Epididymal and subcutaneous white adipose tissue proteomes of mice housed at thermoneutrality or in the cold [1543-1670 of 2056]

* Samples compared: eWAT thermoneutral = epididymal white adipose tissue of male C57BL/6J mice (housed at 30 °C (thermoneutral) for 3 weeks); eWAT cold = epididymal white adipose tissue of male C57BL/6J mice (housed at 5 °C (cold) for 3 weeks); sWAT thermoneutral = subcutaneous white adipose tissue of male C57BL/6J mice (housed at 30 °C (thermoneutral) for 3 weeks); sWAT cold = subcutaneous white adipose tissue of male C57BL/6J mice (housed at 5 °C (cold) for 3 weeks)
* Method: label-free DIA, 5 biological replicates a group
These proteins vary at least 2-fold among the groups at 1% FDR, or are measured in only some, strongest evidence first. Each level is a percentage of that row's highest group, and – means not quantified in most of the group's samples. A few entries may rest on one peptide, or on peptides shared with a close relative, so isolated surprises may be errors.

* Ark2n [eWAT thermoneutral = 34, eWAT cold = 51, sWAT thermoneutral = 100, sWAT cold = 81]
* Cbx4 [eWAT thermoneutral = 38, eWAT cold = –, sWAT thermoneutral = 100, sWAT cold = 67]
* Ddx42 [eWAT thermoneutral = 40, eWAT cold = 83, sWAT thermoneutral = 100, sWAT cold = 78]
* Lama2 [eWAT thermoneutral = 78, eWAT cold = 42, sWAT thermoneutral = 100, sWAT cold = 61]
* Sh3d19 [eWAT thermoneutral = 33, eWAT cold = 90, sWAT thermoneutral = 100, sWAT cold = 64]
* Anxa3 [eWAT thermoneutral = 55, eWAT cold = 49, sWAT thermoneutral = 100, sWAT cold = 76]
* Wwtr1 [eWAT thermoneutral = 100, eWAT cold = 69, sWAT thermoneutral = 41, sWAT cold = 50]
* Prr14 [eWAT thermoneutral = 34, eWAT cold = 76, sWAT thermoneutral = 100, sWAT cold = 64]
* Atp1b2 [eWAT thermoneutral = 42, eWAT cold = 46, sWAT thermoneutral = 100, sWAT cold = 74]
* Rnaseh2c [eWAT thermoneutral = 68, eWAT cold = 43, sWAT thermoneutral = 100, sWAT cold = 51]
* Cmtm3 [eWAT thermoneutral = 54, eWAT cold = 49, sWAT thermoneutral = 100, sWAT cold = 78]
* Saa4 [eWAT thermoneutral = 30, eWAT cold = 63, sWAT thermoneutral = 85, sWAT cold = 100]
* Trim34a [eWAT thermoneutral = 34, eWAT cold = 28, sWAT thermoneutral = 100, sWAT cold = –]
* Aldob [eWAT thermoneutral = 100, eWAT cold = 25, sWAT thermoneutral = 31, sWAT cold = 26]
* Radil [eWAT thermoneutral = 41, eWAT cold = 46, sWAT thermoneutral = 100, sWAT cold = 100]
* Map1a [eWAT thermoneutral = 51, eWAT cold = 48, sWAT thermoneutral = 100, sWAT cold = 95]
* Rbm33 [eWAT thermoneutral = 29, eWAT cold = 77, sWAT thermoneutral = 100, sWAT cold = 86]
* Dnajc15 [eWAT thermoneutral = 36, eWAT cold = 47, sWAT thermoneutral = 45, sWAT cold = 100]
* Itih1 [eWAT thermoneutral = 73, eWAT cold = 52, sWAT thermoneutral = 100, sWAT cold = 50]
* Pex11b [eWAT thermoneutral = 85, eWAT cold = 100, sWAT thermoneutral = 49, sWAT cold = 80]
* Tmem79 [eWAT thermoneutral = –, eWAT cold = 45, sWAT thermoneutral = –, sWAT cold = 100]
* Irs2 [eWAT thermoneutral = 100, eWAT cold = 79, sWAT thermoneutral = 60, sWAT cold = 34]
* Yod1 [eWAT thermoneutral = 82, eWAT cold = 100, sWAT thermoneutral = 44, sWAT cold = 76]
* Vav1 [eWAT thermoneutral = 44, eWAT cold = 37, sWAT thermoneutral = 100, sWAT cold = 52]
* Rufy3 [eWAT thermoneutral = 48, eWAT cold = 60, sWAT thermoneutral = 100, sWAT cold = 100]
* Prrc2c [eWAT thermoneutral = 40, eWAT cold = 70, sWAT thermoneutral = 84, sWAT cold = 100]
* Tmed3 [eWAT thermoneutral = 100, eWAT cold = 58, sWAT thermoneutral = 77, sWAT cold = 41]
* Rpusd3 [eWAT thermoneutral = 42, eWAT cold = 88, sWAT thermoneutral = 42, sWAT cold = 100]
* Htatip2 [eWAT thermoneutral = 44, eWAT cold = 97, sWAT thermoneutral = 55, sWAT cold = 100]
* Fgd2 [eWAT thermoneutral = 56, eWAT cold = –, sWAT thermoneutral = 100, sWAT cold = 48]
* Znf385a [eWAT thermoneutral = 39, eWAT cold = 66, sWAT thermoneutral = 100, sWAT cold = 89]
* Sirt4 [eWAT thermoneutral = 46, eWAT cold = 56, sWAT thermoneutral = 36, sWAT cold = 100]
* Nme7 [eWAT thermoneutral = 100, eWAT cold = 75, sWAT thermoneutral = 65, sWAT cold = 43]
* Col4a2 [eWAT thermoneutral = 100, eWAT cold = 51, sWAT thermoneutral = 62, sWAT cold = 34]
* Rft1 [eWAT thermoneutral = 100, eWAT cold = 80, sWAT thermoneutral = 48, sWAT cold = 59]
* Srrt [eWAT thermoneutral = 40, eWAT cold = 75, sWAT thermoneutral = 100, sWAT cold = 81]
* Ces2c [eWAT thermoneutral = 51, eWAT cold = 34, sWAT thermoneutral = 100, sWAT cold = 55]
* Aatf [eWAT thermoneutral = –, eWAT cold = –, sWAT thermoneutral = 100, sWAT cold = 45]
* Nucks1 [eWAT thermoneutral = 45, eWAT cold = 57, sWAT thermoneutral = 100, sWAT cold = 78]
* C1qtnf5 [eWAT thermoneutral = 36, eWAT cold = 28, sWAT thermoneutral = 100, sWAT cold = 74]
* D2hgdh [eWAT thermoneutral = 83, eWAT cold = 78, sWAT thermoneutral = 38, sWAT cold = 100]
* Treml1 [eWAT thermoneutral = 78, eWAT cold = 100, sWAT thermoneutral = 39, sWAT cold = 61]
* Lemd2 [eWAT thermoneutral = 46, eWAT cold = 82, sWAT thermoneutral = 94, sWAT cold = 100]
* Colq [eWAT thermoneutral = 37, eWAT cold = 38, sWAT thermoneutral = 100, sWAT cold = 86]
* C4bpa [eWAT thermoneutral = 69, eWAT cold = 44, sWAT thermoneutral = 100, sWAT cold = 44]
* Pfkm [eWAT thermoneutral = 31, eWAT cold = 44, sWAT thermoneutral = 100, sWAT cold = 68]
* Ppp1r12a [eWAT thermoneutral = 40, eWAT cold = 93, sWAT thermoneutral = 100, sWAT cold = 91]
* Ebna1bp2 [eWAT thermoneutral = 24, eWAT cold = 67, sWAT thermoneutral = 100, sWAT cold = 62]
* Ndrg2 [eWAT thermoneutral = 96, eWAT cold = 48, sWAT thermoneutral = 69, sWAT cold = 100]
* Glipr2 [eWAT thermoneutral = 59, eWAT cold = 49, sWAT thermoneutral = 100, sWAT cold = 66]
* Hmgn5 [eWAT thermoneutral = 38, eWAT cold = 99, sWAT thermoneutral = 96, sWAT cold = 100]
* Pou2f1 [eWAT thermoneutral = 52, eWAT cold = 54, sWAT thermoneutral = 100, sWAT cold = 44]
* Fgr/Fyn/Yes1 [eWAT thermoneutral = 31, eWAT cold = –, sWAT thermoneutral = 100, sWAT cold = 39]
* Dsg3 [eWAT thermoneutral = 56, eWAT cold = 46, sWAT thermoneutral = 100, sWAT cold = 77]
* Gramd4 [eWAT thermoneutral = 100, eWAT cold = 68, sWAT thermoneutral = 68, sWAT cold = 47]
* Gar1 [eWAT thermoneutral = 31, eWAT cold = 66, sWAT thermoneutral = 100, sWAT cold = 95]
* Atp5f1d [eWAT thermoneutral = 52, eWAT cold = 96, sWAT thermoneutral = 45, sWAT cold = 100]
* Cyb5a [eWAT thermoneutral = 100, eWAT cold = 70, sWAT thermoneutral = 49, sWAT cold = 51]
* Phf14 [eWAT thermoneutral = 32, eWAT cold = 36, sWAT thermoneutral = 100, sWAT cold = 64]
* Smad5 [eWAT thermoneutral = 57, eWAT cold = 100, sWAT thermoneutral = 44, sWAT cold = 25]
* Tamm41 [eWAT thermoneutral = 44, eWAT cold = 61, sWAT thermoneutral = 61, sWAT cold = 100]
* Mtfmt [eWAT thermoneutral = 36, eWAT cold = 58, sWAT thermoneutral = 33, sWAT cold = 100]
* Mtarc1 [eWAT thermoneutral = 53, eWAT cold = 69, sWAT thermoneutral = 31, sWAT cold = 100]
* Ubtf [eWAT thermoneutral = 36, eWAT cold = 57, sWAT thermoneutral = 100, sWAT cold = 63]
* Slc35a2 [eWAT thermoneutral = 100, eWAT cold = 83, sWAT thermoneutral = 61, sWAT cold = 44]
* Timd4 [eWAT thermoneutral = –, eWAT cold = 26, sWAT thermoneutral = 100, sWAT cold = 66]
* Gon7 [eWAT thermoneutral = 50, eWAT cold = 100, sWAT thermoneutral = 44, sWAT cold = 86]
* Chml [eWAT thermoneutral = 63, eWAT cold = 100, sWAT thermoneutral = 33, sWAT cold = –]
* Zc3h11a [eWAT thermoneutral = 38, eWAT cold = 64, sWAT thermoneutral = 100, sWAT cold = 83]
* Hspg2 [eWAT thermoneutral = 100, eWAT cold = 57, sWAT thermoneutral = 68, sWAT cold = 44]
* Pgam2/Pgam1 [eWAT thermoneutral = 43, eWAT cold = 50, sWAT thermoneutral = 51, sWAT cold = 100]
* Sart1 [eWAT thermoneutral = 35, eWAT cold = 71, sWAT thermoneutral = 100, sWAT cold = 90]
* Wasf1 [eWAT thermoneutral = 61, eWAT cold = 100, sWAT thermoneutral = 61, sWAT cold = 44]
* Rbms1 [eWAT thermoneutral = 33, eWAT cold = 34, sWAT thermoneutral = 83, sWAT cold = 100]
* Per3 [eWAT thermoneutral = 40, eWAT cold = 36, sWAT thermoneutral = 100, sWAT cold = 59]
* Dhrs7b [eWAT thermoneutral = 65, eWAT cold = 96, sWAT thermoneutral = 49, sWAT cold = 100]
* Synm [eWAT thermoneutral = 34, eWAT cold = 80, sWAT thermoneutral = 100, sWAT cold = 82]
* Sh3bp5 [eWAT thermoneutral = 79, eWAT cold = 100, sWAT thermoneutral = 54, sWAT cold = 28]
* Prpf31 [eWAT thermoneutral = 36, eWAT cold = 66, sWAT thermoneutral = 100, sWAT cold = 75]
* Itgal [eWAT thermoneutral = 43, eWAT cold = 34, sWAT thermoneutral = 100, sWAT cold = 62]
* Fbn1/Fbn2 [eWAT thermoneutral = 37, eWAT cold = 34, sWAT thermoneutral = 100, sWAT cold = 56]
* Rbpj [eWAT thermoneutral = 52, eWAT cold = 49, sWAT thermoneutral = 100, sWAT cold = 72]
* Trir [eWAT thermoneutral = 33, eWAT cold = 77, sWAT thermoneutral = 100, sWAT cold = 63]
* Afg2b [eWAT thermoneutral = 57, eWAT cold = 100, sWAT thermoneutral = 47, sWAT cold = 92]
* Litaf [eWAT thermoneutral = 58, eWAT cold = 100, sWAT thermoneutral = 48, sWAT cold = 56]
* Glb1l [eWAT thermoneutral = 100, eWAT cold = 46, sWAT thermoneutral = 39, sWAT cold = 34]
* Ppl [eWAT thermoneutral = 100, eWAT cold = 79, sWAT thermoneutral = 69, sWAT cold = 49]
* Snrnp70 [eWAT thermoneutral = 44, eWAT cold = 61, sWAT thermoneutral = 100, sWAT cold = 90]
* Slc25a10 [eWAT thermoneutral = 42, eWAT cold = 100, sWAT thermoneutral = 58, sWAT cold = 96]
* Ltbr [eWAT thermoneutral = 100, eWAT cold = 48, sWAT thermoneutral = 43, sWAT cold = 36]
* Chpt1 [eWAT thermoneutral = 100, eWAT cold = 73, sWAT thermoneutral = 48, sWAT cold = 68]
* Procr [eWAT thermoneutral = 54, eWAT cold = 46, sWAT thermoneutral = 100, sWAT cold = 81]
* Lpl [eWAT thermoneutral = 100, eWAT cold = 64, sWAT thermoneutral = 50, sWAT cold = 53]
* Mapkapk5 [eWAT thermoneutral = 100, eWAT cold = 42, sWAT thermoneutral = 68, sWAT cold = –]
* Gmpr [eWAT thermoneutral = 53, eWAT cold = 38, sWAT thermoneutral = 61, sWAT cold = 100]
* Thyn1 [eWAT thermoneutral = 31, eWAT cold = 77, sWAT thermoneutral = 100, sWAT cold = 72]
* Clint1 [eWAT thermoneutral = 42, eWAT cold = 100, sWAT thermoneutral = 87, sWAT cold = 86]
* Ces2e/Ces2c [eWAT thermoneutral = 75, eWAT cold = 47, sWAT thermoneutral = 100, sWAT cold = 56]
* Mcm6 [eWAT thermoneutral = 89, eWAT cold = 50, sWAT thermoneutral = 100, sWAT cold = 42]
* Mbd2 [eWAT thermoneutral = 42, eWAT cold = 73, sWAT thermoneutral = 100, sWAT cold = 94]
* Fbp1 [eWAT thermoneutral = 100, eWAT cold = 55, sWAT thermoneutral = 29, sWAT cold = 26]
* Adck5 [eWAT thermoneutral = 29, eWAT cold = 51, sWAT thermoneutral = –, sWAT cold = 100]
* Eif3a [eWAT thermoneutral = 47, eWAT cold = 95, sWAT thermoneutral = 84, sWAT cold = 100]
* Mecp2 [eWAT thermoneutral = 36, eWAT cold = 63, sWAT thermoneutral = 100, sWAT cold = 74]
* Llgl1 [eWAT thermoneutral = 100, eWAT cold = 66, sWAT thermoneutral = 69, sWAT cold = 47]
* Wapl [eWAT thermoneutral = 45, eWAT cold = 79, sWAT thermoneutral = 100, sWAT cold = 91]
* Myo1e/Myo1f [eWAT thermoneutral = 47, eWAT cold = 46, sWAT thermoneutral = 100, sWAT cold = 71]
* Cpeb2 [eWAT thermoneutral = 33, eWAT cold = 62, sWAT thermoneutral = –, sWAT cold = 100]
* Sap130 [eWAT thermoneutral = 37, eWAT cold = 51, sWAT thermoneutral = 100, sWAT cold = 74]
* Abca6/Abca9 [eWAT thermoneutral = 63, eWAT cold = 48, sWAT thermoneutral = 100, sWAT cold = 68]
* Fbxl15 [eWAT thermoneutral = 47, eWAT cold = 60, sWAT thermoneutral = 66, sWAT cold = 100]
* Upk1b [eWAT thermoneutral = 100, eWAT cold = 90, sWAT thermoneutral = 46, sWAT cold = –]
* Terf2ip [eWAT thermoneutral = 44, eWAT cold = 55, sWAT thermoneutral = 100, sWAT cold = 87]
* Fzd7 [eWAT thermoneutral = 100, eWAT cold = 100, sWAT thermoneutral = 52, sWAT cold = 44]
* Sfswap [eWAT thermoneutral = 38, eWAT cold = 53, sWAT thermoneutral = 100, sWAT cold = 65]
* Mief1 [eWAT thermoneutral = 44, eWAT cold = 74, sWAT thermoneutral = 53, sWAT cold = 100]
* Yeats4 [eWAT thermoneutral = 66, eWAT cold = 42, sWAT thermoneutral = 100, sWAT cold = 60]
* Bin1 [eWAT thermoneutral = 44, eWAT cold = 41, sWAT thermoneutral = 100, sWAT cold = 60]
* Mfap1a/Mfap1b [eWAT thermoneutral = 45, eWAT cold = 70, sWAT thermoneutral = 100, sWAT cold = 69]
* Tmem138 [eWAT thermoneutral = 63, eWAT cold = 62, sWAT thermoneutral = 35, sWAT cold = 100]
* Fam210b [eWAT thermoneutral = 67, eWAT cold = 100, sWAT thermoneutral = 44, sWAT cold = 84]
* Card10 [eWAT thermoneutral = 100, eWAT cold = 89, sWAT thermoneutral = 67, sWAT cold = 46]
* U2af2 [eWAT thermoneutral = 48, eWAT cold = 66, sWAT thermoneutral = 100, sWAT cold = 77]
* Rcc1 [eWAT thermoneutral = 50, eWAT cold = 66, sWAT thermoneutral = 100, sWAT cold = 75]
* Dapl1 [eWAT thermoneutral = –, eWAT cold = –, sWAT thermoneutral = 100, sWAT cold = 37]
* St7 [eWAT thermoneutral = 96, eWAT cold = 100, sWAT thermoneutral = 49, sWAT cold = 96]
* Hspb6 [eWAT thermoneutral = 28, eWAT cold = 32, sWAT thermoneutral = 100, sWAT cold = 91]
* Abi2/Abi1 [eWAT thermoneutral = 41, eWAT cold = 85, sWAT thermoneutral = 100, sWAT cold = 82]